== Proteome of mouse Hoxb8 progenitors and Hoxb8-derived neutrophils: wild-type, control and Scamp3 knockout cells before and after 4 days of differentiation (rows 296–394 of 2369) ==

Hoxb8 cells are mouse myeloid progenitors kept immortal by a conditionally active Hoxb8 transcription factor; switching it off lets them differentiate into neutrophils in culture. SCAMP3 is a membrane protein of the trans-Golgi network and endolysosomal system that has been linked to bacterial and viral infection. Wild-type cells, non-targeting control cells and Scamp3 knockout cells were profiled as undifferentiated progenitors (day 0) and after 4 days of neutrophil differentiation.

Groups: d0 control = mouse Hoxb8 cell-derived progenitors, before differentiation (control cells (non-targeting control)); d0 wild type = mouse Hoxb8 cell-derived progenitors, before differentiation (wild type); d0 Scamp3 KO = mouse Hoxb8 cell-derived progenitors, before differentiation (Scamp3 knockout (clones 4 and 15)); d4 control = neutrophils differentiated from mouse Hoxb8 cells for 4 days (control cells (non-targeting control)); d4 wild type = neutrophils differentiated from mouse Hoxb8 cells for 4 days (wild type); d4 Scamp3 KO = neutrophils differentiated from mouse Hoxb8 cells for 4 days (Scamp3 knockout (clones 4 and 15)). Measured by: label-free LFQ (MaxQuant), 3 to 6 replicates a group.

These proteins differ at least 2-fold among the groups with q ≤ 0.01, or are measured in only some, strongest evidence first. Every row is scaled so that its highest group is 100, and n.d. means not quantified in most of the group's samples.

- Atp6v1e1, V-type proton ATPase subunit E 1 [P50518]  d0 control = 16, d0 wild type = 19, d0 Scamp3 KO = 23, d4 control = 71, d4 wild type = 100, d4 Scamp3 KO = 94
- Atp6v1b2, V-type proton ATPase subunit B, brain isoform [P62814]  d0 control = 20, d0 wild type = 24, d0 Scamp3 KO = 23, d4 control = 76, d4 wild type = 100, d4 Scamp3 KO = 80
- Cpne1, Copine-1 [Q8C166]  d0 control = 22, d0 wild type = 26, d0 Scamp3 KO = 29, d4 control = 77, d4 wild type = 88, d4 Scamp3 KO = 100
- Man2b1, Lysosomal alpha-mannosidase [O09159]  d0 control = 25, d0 wild type = 29, d0 Scamp3 KO = 19, d4 control = 100, d4 wild type = 95, d4 Scamp3 KO = 59
- Naa25, N-alpha-acetyltransferase 25, NatB auxiliary subunit [Q8BWZ3]  d0 control = 81, d0 wild type = 100, d0 Scamp3 KO = 97, d4 control = 20, d4 wild type = 30, d4 Scamp3 KO = 13
- Ube2c, Ubiquitin-conjugating enzyme E2 C [Q9D1C1]  d0 control = 84, d0 wild type = 100, d0 Scamp3 KO = 93, d4 control = 17, d4 wild type = 7, d4 Scamp3 KO = 30
- Ube2h, Ubiquitin-conjugating enzyme E2 H [P62257]  d0 control = 10, d0 wild type = 12, d0 Scamp3 KO = 11, d4 control = 82, d4 wild type = 100, d4 Scamp3 KO = 51
- Strbp, Spermatid perinuclear RNA-binding protein [Q91WM1]  d0 control = 100, d0 wild type = 86, d0 Scamp3 KO = 77, d4 control = 6, d4 wild type = 7, d4 Scamp3 KO = 10
- Larp1, La-related protein 1 [Q6ZQ58]  d0 control = 84, d0 wild type = 88, d0 Scamp3 KO = 100, d4 control = 13, d4 wild type = 29, d4 Scamp3 KO = 28
- Sema4a, Semaphorin-4A [Q62178]  d0 control = 15, d0 wild type = 13, d0 Scamp3 KO = 12, d4 control = 98, d4 wild type = 100, d4 Scamp3 KO = 100
- Triobp, TRIO and F-actin-binding protein [Q99KW3]  d0 control = 16, d0 wild type = 21, d0 Scamp3 KO = 22, d4 control = 86, d4 wild type = 100, d4 Scamp3 KO = 95
- Cds2, Phosphatidate cytidylyltransferase 2 [Q99L43]  d0 control = 15, d0 wild type = 16, d0 Scamp3 KO = 16, d4 control = 65, d4 wild type = 61, d4 Scamp3 KO = 100
- Sp100, Nuclear autoantigen Sp-100 [O35892]  d0 control = 15, d0 wild type = 15, d0 Scamp3 KO = 10, d4 control = 77, d4 wild type = 69, d4 Scamp3 KO = 100
- Noc4l, Nucleolar complex protein 4 homolog [Q8BHY2]  d0 control = 86, d0 wild type = 100, d0 Scamp3 KO = 84, d4 control = 5, d4 wild type = n.d., d4 Scamp3 KO = 9
- Golim4, Golgi integral membrane protein 4 [Q8BXA1]  d0 control = 12, d0 wild type = 5, d0 Scamp3 KO = 6, d4 control = 100, d4 wild type = 69, d4 Scamp3 KO = 65
- Stim1, Stromal interaction molecule 1 [P70302]  d0 control = 21, d0 wild type = 21, d0 Scamp3 KO = 21, d4 control = 82, d4 wild type = 72, d4 Scamp3 KO = 100
- Rab6a, Ras-related protein Rab-6A [P35279]  d0 control = 18, d0 wild type = 24, d0 Scamp3 KO = 22, d4 control = 94, d4 wild type = 78, d4 Scamp3 KO = 100
- Rps27, Small ribosomal subunit protein eS27 [Q6ZWU9]  d0 control = 80, d0 wild type = 100, d0 Scamp3 KO = 90, d4 control = 30, d4 wild type = 26, d4 Scamp3 KO = 20
- Cyb5r4, Cytochrome b5 reductase 4 [Q3TDX8]  d0 control = 16, d0 wild type = 11, d0 Scamp3 KO = 16, d4 control = 64, d4 wild type = 100, d4 Scamp3 KO = 67
- G3bp2, Ras GTPase-activating protein-binding protein 2 [P97379]  d0 control = 100, d0 wild type = 81, d0 Scamp3 KO = 83, d4 control = 27, d4 wild type = 25, d4 Scamp3 KO = 20
- Lcp1, Plastin-2 [Q61233]  d0 control = 17, d0 wild type = 23, d0 Scamp3 KO = 18, d4 control = 93, d4 wild type = 100, d4 Scamp3 KO = 75
- Lipa, Lysosomal acid lipase/cholesteryl ester hydrolase [Q9Z0M5]  d0 control = 16, d0 wild type = 22, d0 Scamp3 KO = 26, d4 control = 73, d4 wild type = 100, d4 Scamp3 KO = 89
- Hspbp1, Hsp70-binding protein 1 [Q99P31]  d0 control = 100, d0 wild type = 79, d0 Scamp3 KO = 100, d4 control = 20, d4 wild type = 12, d4 Scamp3 KO = 18
- Ipo4, Importin-4 [Q8VI75]  d0 control = 82, d0 wild type = 97, d0 Scamp3 KO = 100, d4 control = 14, d4 wild type = 12, d4 Scamp3 KO = 26
- Nop14, Nucleolar protein 14 [Q8R3N1]  d0 control = 100, d0 wild type = 86, d0 Scamp3 KO = 87, d4 control = 5, d4 wild type = n.d., d4 Scamp3 KO = n.d.
- Txndc9, Thioredoxin domain-containing protein 9 [Q9CQ79]  d0 control = 100, d0 wild type = 76, d0 Scamp3 KO = 70, d4 control = 17, d4 wild type = 17, d4 Scamp3 KO = 14
- Pcyt1a, Choline-phosphate cytidylyltransferase A [P49586]  d0 control = 27, d0 wild type = 28, d0 Scamp3 KO = 25, d4 control = 81, d4 wild type = 78, d4 Scamp3 KO = 100
- Cdipt, CDP-diacylglycerol--inositol 3-phosphatidyltransferase [Q8VDP6]  d0 control = 11, d0 wild type = 10, d0 Scamp3 KO = 12, d4 control = 75, d4 wild type = 53, d4 Scamp3 KO = 100
- Cmpk2, UMP-CMP kinase 2, mitochondrial [Q3U5Q7]  d0 control = 21, d0 wild type = n.d., d0 Scamp3 KO = 13, d4 control = 95, d4 wild type = 100, d4 Scamp3 KO = 81
- Samhd1, Deoxynucleoside triphosphate triphosphohydrolase SAMHD1 [Q60710]  d0 control = 22, d0 wild type = 22, d0 Scamp3 KO = 17, d4 control = 100, d4 wild type = 97, d4 Scamp3 KO = 83
- Ddx21, Nucleolar RNA helicase 2 [Q9JIK5]  d0 control = 90, d0 wild type = 97, d0 Scamp3 KO = 100, d4 control = 27, d4 wild type = 14, d4 Scamp3 KO = 34
- Gnb2, Guanine nucleotide-binding protein G(I)/G(S)/G(T) subunit beta-2 [P62880]  d0 control = 21, d0 wild type = 23, d0 Scamp3 KO = 26, d4 control = 100, d4 wild type = 82, d4 Scamp3 KO = 72
- Rpl22l1, Ribosomal protein eL22-like 1 [Q9D7S7]  d0 control = 79, d0 wild type = 78, d0 Scamp3 KO = 100, d4 control = 15, d4 wild type = 12, d4 Scamp3 KO = 17
- Mmp9, Matrix metalloproteinase-9 [P41245]  d0 control = n.d., d0 wild type = 3, d0 Scamp3 KO = 3, d4 control = 100, d4 wild type = 82, d4 Scamp3 KO = 27
- Add1, Alpha-adducin [Q9QYC0]  d0 control = 23, d0 wild type = 16, d0 Scamp3 KO = 29, d4 control = 100, d4 wild type = 96, d4 Scamp3 KO = 84
- Cdk6, Cyclin-dependent kinase 6 [Q64261]  d0 control = 89, d0 wild type = 92, d0 Scamp3 KO = 100, d4 control = 20, d4 wild type = 13, d4 Scamp3 KO = 24
- Apaf1, Apoptotic protease-activating factor 1 [O88879]  d0 control = 23, d0 wild type = 31, d0 Scamp3 KO = 23, d4 control = 100, d4 wild type = 100, d4 Scamp3 KO = 80
- Rnaset2b/Rnaset2a, Ribonuclease T2-B [C0HKG6]  d0 control = 100, d0 wild type = 72, d0 Scamp3 KO = 70, d4 control = 39, d4 wild type = 51, d4 Scamp3 KO = 14
- Abcd2, ATP-binding cassette sub-family D member 2 [Q61285]  d0 control = 8, d0 wild type = 7, d0 Scamp3 KO = 10, d4 control = 22, d4 wild type = 77, d4 Scamp3 KO = 100
- Mov10, Putative helicase MOV-10 [P23249]  d0 control = 23, d0 wild type = 17, d0 Scamp3 KO = 21, d4 control = 100, d4 wild type = 96, d4 Scamp3 KO = 68
- Pola1, DNA polymerase alpha catalytic subunit [P33609]  d0 control = 93, d0 wild type = 76, d0 Scamp3 KO = 100, d4 control = 16, d4 wild type = 14, d4 Scamp3 KO = 18
- Pgd, 6-phosphogluconate dehydrogenase, decarboxylating [Q9DCD0]  d0 control = 19, d0 wild type = 22, d0 Scamp3 KO = 20, d4 control = 85, d4 wild type = 100, d4 Scamp3 KO = 79
- Bola1, BolA-like protein 1 [Q9D8S9]  d0 control = 77, d0 wild type = 94, d0 Scamp3 KO = 100, d4 control = 14, d4 wild type = 32, d4 Scamp3 KO = 19
- Ncl, Nucleolin [P09405]  d0 control = 100, d0 wild type = 75, d0 Scamp3 KO = 75, d4 control = 32, d4 wild type = 27, d4 Scamp3 KO = 20
- Sh3bp1, SH3 domain-binding protein 1 [P55194]  d0 control = 30, d0 wild type = 28, d0 Scamp3 KO = 24, d4 control = 100, d4 wild type = 92, d4 Scamp3 KO = 92
- Gsdmd, Gasdermin-D [Q9D8T2]  d0 control = 26, d0 wild type = 26, d0 Scamp3 KO = 26, d4 control = 100, d4 wild type = 99, d4 Scamp3 KO = 89
- Arhgap45, Rho GTPase-activating protein 45 [Q3TBD2]  d0 control = 28, d0 wild type = 26, d0 Scamp3 KO = 26, d4 control = 99, d4 wild type = 96, d4 Scamp3 KO = 100
- Lasp1, LIM and SH3 domain protein 1 [Q61792]  d0 control = 17, d0 wild type = 21, d0 Scamp3 KO = 16, d4 control = 100, d4 wild type = 91, d4 Scamp3 KO = 86
- Pcyox1, Prenylcysteine oxidase 1 [Q9CQF9]  d0 control = 19, d0 wild type = 20, d0 Scamp3 KO = 22, d4 control = 100, d4 wild type = 84, d4 Scamp3 KO = 85
- Ube4b, Ubiquitin conjugation factor E4 B [Q9ES00]  d0 control = 78, d0 wild type = 100, d0 Scamp3 KO = 88, d4 control = 21, d4 wild type = 15, d4 Scamp3 KO = 11
- Gys1, Glycogen [starch] synthase, muscle [Q9Z1E4]  d0 control = 28, d0 wild type = 27, d0 Scamp3 KO = 27, d4 control = 100, d4 wild type = 91, d4 Scamp3 KO = 88
- Inpp1, Inositol polyphosphate 1-phosphatase [P49442]  d0 control = 17, d0 wild type = 14, d0 Scamp3 KO = 12, d4 control = 100, d4 wild type = 97, d4 Scamp3 KO = 70
- Dhx36, ATP-dependent DNA/RNA helicase DHX36 [Q8VHK9]  d0 control = 92, d0 wild type = 100, d0 Scamp3 KO = 89, d4 control = 19, d4 wild type = 15, d4 Scamp3 KO = 18
- Cnn3, Calponin-3 [Q9DAW9]  d0 control = 75, d0 wild type = 100, d0 Scamp3 KO = 65, d4 control = n.d., d4 wild type = n.d., d4 Scamp3 KO = 6
- Man2a1, Alpha-mannosidase 2 [P27046]  d0 control = 32, d0 wild type = 20, d0 Scamp3 KO = 21, d4 control = 100, d4 wild type = 65, d4 Scamp3 KO = 87
- Tlr2, Toll-like receptor 2 [Q9QUN7]  d0 control = n.d., d0 wild type = n.d., d0 Scamp3 KO = 8, d4 control = 42, d4 wild type = 73, d4 Scamp3 KO = 100
- Clns1a, Methylosome subunit pICln [Q61189]  d0 control = 100, d0 wild type = 99, d0 Scamp3 KO = 89, d4 control = 18, d4 wild type = 23, d4 Scamp3 KO = 14
- Gpcpd1, Glycerophosphocholine phosphodiesterase GPCPD1 [Q8C0L9]  d0 control = 13, d0 wild type = 14, d0 Scamp3 KO = 16, d4 control = 100, d4 wild type = 88, d4 Scamp3 KO = 63
- Cd68, Macrosialin [P31996]  d0 control = 23, d0 wild type = 19, d0 Scamp3 KO = 11, d4 control = 96, d4 wild type = 82, d4 Scamp3 KO = 100
- Mapk3, Mitogen-activated protein kinase 3 [Q63844]  d0 control = 20, d0 wild type = 23, d0 Scamp3 KO = 19, d4 control = 100, d4 wild type = 96, d4 Scamp3 KO = 96
- Ugt1a7, UDP-glucuronosyltransferase 1A7 [Q6ZQM8]  d0 control = 19, d0 wild type = 20, d0 Scamp3 KO = 17, d4 control = 74, d4 wild type = 66, d4 Scamp3 KO = 100
- Arrb2, Beta-arrestin-2 [Q91YI4]  d0 control = 25, d0 wild type = 23, d0 Scamp3 KO = 25, d4 control = 100, d4 wild type = 88, d4 Scamp3 KO = 94
- Aldh2, Aldehyde dehydrogenase, mitochondrial [P47738]  d0 control = 25, d0 wild type = 30, d0 Scamp3 KO = 23, d4 control = 100, d4 wild type = 96, d4 Scamp3 KO = 89
- Ehd1, EH domain-containing protein 1 [Q9WVK4]  d0 control = 26, d0 wild type = 27, d0 Scamp3 KO = 27, d4 control = 97, d4 wild type = 100, d4 Scamp3 KO = 94
- Rnf2, E3 ubiquitin-protein ligase RING2 [Q9CQJ4]  d0 control = 100, d0 wild type = 64, d0 Scamp3 KO = 77, d4 control = 20, d4 wild type = 11, d4 Scamp3 KO = 7
- Lsg1, Large subunit GTPase 1 homolog [Q3UM18]  d0 control = 100, d0 wild type = 86, d0 Scamp3 KO = 87, d4 control = n.d., d4 wild type = n.d., d4 Scamp3 KO = 15
- Bop1, Ribosome biogenesis protein BOP1 [P97452]  d0 control = 100, d0 wild type = 88, d0 Scamp3 KO = 99, d4 control = 23, d4 wild type = 11, d4 Scamp3 KO = 30
- Dnajc13, DnaJ heat shock protein family (Hsp40) member C13 [G3X922]  d0 control = 26, d0 wild type = 31, d0 Scamp3 KO = 29, d4 control = 100, d4 wild type = 89, d4 Scamp3 KO = 95
- Syk, Tyrosine-protein kinase SYK [P48025]  d0 control = 21, d0 wild type = 21, d0 Scamp3 KO = 20, d4 control = 100, d4 wild type = 71, d4 Scamp3 KO = 91
- Capns1, Calpain small subunit 1 [O88456]  d0 control = 20, d0 wild type = 24, d0 Scamp3 KO = 17, d4 control = 100, d4 wild type = 99, d4 Scamp3 KO = 67
- Gmip, GEM-interacting protein [Q6PGG2]  d0 control = 27, d0 wild type = 28, d0 Scamp3 KO = 28, d4 control = 100, d4 wild type = 87, d4 Scamp3 KO = 92
- Ubqln2, Ubiquilin-2 [Q9QZM0]  d0 control = 92, d0 wild type = 100, d0 Scamp3 KO = 95, d4 control = n.d., d4 wild type = n.d., d4 Scamp3 KO = 14
- Ktn1, Kinectin [A0A087WQQ5]  d0 control = 67, d0 wild type = 73, d0 Scamp3 KO = 100, d4 control = 15, d4 wild type = 19, d4 Scamp3 KO = 18
- Card9, Caspase recruitment domain-containing protein 9 [A2AIV8]  d0 control = 27, d0 wild type = 24, d0 Scamp3 KO = 24, d4 control = 88, d4 wild type = 100, d4 Scamp3 KO = 92
- Hsd17b11, Estradiol 17-beta-dehydrogenase 11 [Q9EQ06]  d0 control = 15, d0 wild type = 17, d0 Scamp3 KO = 21, d4 control = 82, d4 wild type = 64, d4 Scamp3 KO = 100
- Dnttip2, Deoxynucleotidyltransferase terminal-interacting protein 2 [Q8R2M2]  d0 control = 81, d0 wild type = 73, d0 Scamp3 KO = 100, d4 control = 15, d4 wild type = 9, d4 Scamp3 KO = 15
- Itgal, Integrin alpha-L [P24063]  d0 control = 19, d0 wild type = 24, d0 Scamp3 KO = 18, d4 control = 90, d4 wild type = 63, d4 Scamp3 KO = 100
- Gpc1, Glypican-1 [Q9QZF2]  d0 control = 22, d0 wild type = 17, d0 Scamp3 KO = 13, d4 control = 100, d4 wild type = 30, d4 Scamp3 KO = 51
- Tubb1, Tubulin beta-1 chain [A2AQ07]  d0 control = 13, d0 wild type = 4, d0 Scamp3 KO = 6, d4 control = 43, d4 wild type = 20, d4 Scamp3 KO = 100
- Ptpn6, Tyrosine-protein phosphatase non-receptor type 6 [P29351]  d0 control = 23, d0 wild type = 31, d0 Scamp3 KO = 27, d4 control = 89, d4 wild type = 100, d4 Scamp3 KO = 78
- Trp53i11, Tumor protein p53-inducible protein 11 [Q4QQM4]  d0 control = 100, d0 wild type = 70, d0 Scamp3 KO = 39, d4 control = 27, d4 wild type = 10, d4 Scamp3 KO = 11
- Rock1, Rho-associated protein kinase 1 [P70335]  d0 control = 17, d0 wild type = 21, d0 Scamp3 KO = 21, d4 control = 80, d4 wild type = 100, d4 Scamp3 KO = 69
- Sgpl1, Sphingosine-1-phosphate lyase 1 [Q8R0X7]  d0 control = 19, d0 wild type = 27, d0 Scamp3 KO = 17, d4 control = 96, d4 wild type = 76, d4 Scamp3 KO = 100
- Rab44, Ras-related protein Rab-44 [Q8CB87]  d0 control = 34, d0 wild type = 24, d0 Scamp3 KO = 24, d4 control = 100, d4 wild type = 78, d4 Scamp3 KO = 70
- Naa50, N-alpha-acetyltransferase 50 [Q6PGB6]  d0 control = 79, d0 wild type = 100, d0 Scamp3 KO = 90, d4 control = 24, d4 wild type = 27, d4 Scamp3 KO = 17
- Rps12, Small ribosomal subunit protein eS12 [P63323]  d0 control = 99, d0 wild type = 100, d0 Scamp3 KO = 85, d4 control = 18, d4 wild type = 30, d4 Scamp3 KO = 20
- Stk10, Serine/threonine-protein kinase 10 [O55098]  d0 control = 24, d0 wild type = 28, d0 Scamp3 KO = 33, d4 control = 87, d4 wild type = 100, d4 Scamp3 KO = 87
- Zpr1, Zinc finger protein ZPR1 [Q62384]  d0 control = 100, d0 wild type = 88, d0 Scamp3 KO = 94, d4 control = 17, d4 wild type = 16, d4 Scamp3 KO = 20
- Scrib, Protein scribble homolog [Q80U72]  d0 control = 74, d0 wild type = 79, d0 Scamp3 KO = 100, d4 control = 40, d4 wild type = 11, d4 Scamp3 KO = 39
- Heatr3, HEAT repeat-containing protein 3 [Q8BQM4]  d0 control = 100, d0 wild type = 85, d0 Scamp3 KO = 99, d4 control = 12, d4 wild type = 14, d4 Scamp3 KO = 12
- Elp3, Elongator complex protein 3 [Q9CZX0]  d0 control = 96, d0 wild type = 68, d0 Scamp3 KO = 100, d4 control = 35, d4 wild type = 12, d4 Scamp3 KO = 40
- Casp1, Caspase-1 [P29452]  d0 control = 40, d0 wild type = 23, d0 Scamp3 KO = 35, d4 control = 100, d4 wild type = 79, d4 Scamp3 KO = 97
- Txndc5, Thioredoxin domain-containing protein 5 [Q91W90]  d0 control = 87, d0 wild type = 86, d0 Scamp3 KO = 100, d4 control = 21, d4 wild type = 18, d4 Scamp3 KO = 27
- Tcof1, Treacle protein [O08784]  d0 control = 94, d0 wild type = 100, d0 Scamp3 KO = 88, d4 control = 10, d4 wild type = 22, d4 Scamp3 KO = 9
- Prex1, Phosphatidylinositol 3,4,5-trisphosphate-dependent Rac exchanger 1 protein [Q69ZK0]  d0 control = 25, d0 wild type = 31, d0 Scamp3 KO = 26, d4 control = 100, d4 wild type = 89, d4 Scamp3 KO = 79
- Ctsb, Cathepsin B [P10605]  d0 control = 19, d0 wild type = 15, d0 Scamp3 KO = 19, d4 control = 84, d4 wild type = 100, d4 Scamp3 KO = 57
- Txnip, Thioredoxin-interacting protein [Q8BG60]  d0 control = 12, d0 wild type = 12, d0 Scamp3 KO = 18, d4 control = 58, d4 wild type = 48, d4 Scamp3 KO = 100
- Serbp1, SERPINE1 mRNA-binding protein 1 [Q9CY58]  d0 control = 100, d0 wild type = 78, d0 Scamp3 KO = 90, d4 control = 21, d4 wild type = 24, d4 Scamp3 KO = 16
- Pnp, Purine nucleoside phosphorylase [P23492]  d0 control = 15, d0 wild type = 25, d0 Scamp3 KO = 19, d4 control = 98, d4 wild type = 100, d4 Scamp3 KO = 65